## Polar metabolites in livers of C57BL/6J mice fed chow, a high-fat diet, or a high-fat diet with butylated hydroxyanisole

Male and female C57BL/6J mice ate standard chow, a high-fat diet, or the same high-fat diet with 1.5% butylated hydroxyanisole (BHA) for 16 weeks from 8 weeks of age. Livers were taken after an overnight fast, and polar metabolites were measured by HILIC LC-MS. BHA is a synthetic phenolic antioxidant that activates the Nrf2-driven antioxidant response, which includes the enzymes of glutathione synthesis.

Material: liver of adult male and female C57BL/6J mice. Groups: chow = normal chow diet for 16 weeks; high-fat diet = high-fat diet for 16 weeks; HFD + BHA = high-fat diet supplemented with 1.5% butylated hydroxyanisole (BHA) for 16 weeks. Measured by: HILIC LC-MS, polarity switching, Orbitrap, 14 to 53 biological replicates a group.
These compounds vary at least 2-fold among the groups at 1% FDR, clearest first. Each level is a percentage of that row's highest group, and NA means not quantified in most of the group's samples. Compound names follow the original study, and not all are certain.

Ophthalmic acid: chow = 4, high-fat diet = 5, HFD + BHA = 100; Trigonelline: chow = 100, high-fat diet = 7, HFD + BHA = 7; cGMP: chow = 4, high-fat diet = 3, HFD + BHA = 100; N-Acetylasparagine: chow = 100, high-fat diet = 65, HFD + BHA = 9; N-Acetylphenylalanine: chow = 100, high-fat diet = 55, HFD + BHA = 9; Porphobilinogen: chow = 10, high-fat diet = 9, HFD + BHA = 100; Argininic acid: chow = 100, high-fat diet = 69, HFD + BHA = 13; Hypotaurine: chow = 100, high-fat diet = 17, HFD + BHA = 12; Pyroglutamic acid: chow = 20, high-fat diet = 18, HFD + BHA = 100; 5-Aminopentanoic acid: chow = 74, high-fat diet = 24, HFD + BHA = 100; N-Acetylleucine: chow = 100, high-fat diet = 46, HFD + BHA = 17; Thiamine pyrophosphate: chow = 100, high-fat diet = 37, HFD + BHA = 29; Glucosamine 6-phosphate: chow = 100, high-fat diet = 96, HFD + BHA = 19; Methionine: chow = 100, high-fat diet = 88, HFD + BHA = 23; Cytidine: chow = 100, high-fat diet = 59, HFD + BHA = 22; gamma-Glutamylalanine: chow = 14, high-fat diet = 28, HFD + BHA = 100; Pantothenic acid: chow = 80, high-fat diet = 100, HFD + BHA = 20; N-Acetylneuraminic acid: chow = 100, high-fat diet = 83, HFD + BHA = 26; Pyridoxine: chow = 100, high-fat diet = 49, HFD + BHA = 32; N-alpha-Acetyllysine: chow = 100, high-fat diet = 60, HFD + BHA = 16; N-Acetylglutamic acid: chow = 100, high-fat diet = 32, HFD + BHA = 38.
Inosine: chow = 71, high-fat diet = 100, HFD + BHA = 17; Valine: chow = 35, high-fat diet = 28, HFD + BHA = 100; Glucose: chow = 56, high-fat diet = 100, HFD + BHA = 35; UDP-xylose: chow = 45, high-fat diet = 37, HFD + BHA = 100; Argininosuccinic acid: chow = 100, high-fat diet = 39, HFD + BHA = 76; 3-Hydroxy-3-methylglutaric acid: chow = 100, high-fat diet = 65, HFD + BHA = 24; Glucosamine: chow = 56, high-fat diet = 100, HFD + BHA = 38; N-Acetylcysteine: chow = 100, high-fat diet = 55, HFD + BHA = 12; Biotin: chow = 100, high-fat diet = 34, HFD + BHA = 26; Tryptophan: chow = 94, high-fat diet = 100, HFD + BHA = 41; Galactosamine: chow = 54, high-fat diet = 100, HFD + BHA = 41; 5-Aminolevulinic acid: chow = 78, high-fat diet = 100, HFD + BHA = 29; Tetrahydrodeoxycortisol: chow = 48, high-fat diet = 100, HFD + BHA = 27; Glutarylcarnitine: chow = 67, high-fat diet = 100, HFD + BHA = 21; N-Acetylmethionine: chow = 100, high-fat diet = 77, HFD + BHA = 14; Cysteic acid: chow = 100, high-fat diet = 81, HFD + BHA = 32; Hydroxyproline: chow = 86, high-fat diet = 100, HFD + BHA = 31; Phosphorylcholine: chow = 99, high-fat diet = 100, HFD + BHA = 33; Riboflavin: chow = 100, high-fat diet = 85, HFD + BHA = 31; N-Formylmethionine: chow = 100, high-fat diet = 52, HFD + BHA = 25; Phosphocreatine: chow = 100, high-fat diet = 30, HFD + BHA = 45.
NADPH: chow = 98, high-fat diet = 100, HFD + BHA = 15; Homocitrulline: chow = 100, high-fat diet = 74, HFD + BHA = 32; Coenzyme A: chow = 87, high-fat diet = 100, HFD + BHA = 19; N-Acetyltryptophan: chow = 100, high-fat diet = 85, HFD + BHA = 19; Choline: chow = 100, high-fat diet = 81, HFD + BHA = 32; Cystathionine: chow = 100, high-fat diet = 62, HFD + BHA = 37; Betaine: chow = 51, high-fat diet = 45, HFD + BHA = 100; UDP-glucuronic acid: chow = 100, high-fat diet = 54, HFD + BHA = 29; Cysteinylglycine: chow = 42, high-fat diet = 72, HFD + BHA = 100; Glycerol: chow = 100, high-fat diet = 68, HFD + BHA = 37; Dihydroxyacetone phosphate: chow = 93, high-fat diet = 100, HFD + BHA = 36; dCTP: chow = 100, high-fat diet = 97, HFD + BHA = 28; Cyclohexanecarboxamide: chow = 31, high-fat diet = 36, HFD + BHA = 100; Malonic acid: chow = 55, high-fat diet = 45, HFD + BHA = 100.

Ophthalmic acid, pyroglutamic acid and gamma-glutamylalanine all peak with BHA, consistent with induction of glutamate-cysteine ligase and the gamma-glutamyl cycle by Nrf2. Trigonelline is highest on chow, which fits its origin in plant ingredients that a purified high-fat diet lacks. Each group pools males and females, whose liver metabolism differs, so uneven sex ratios between groups could contribute to some differences.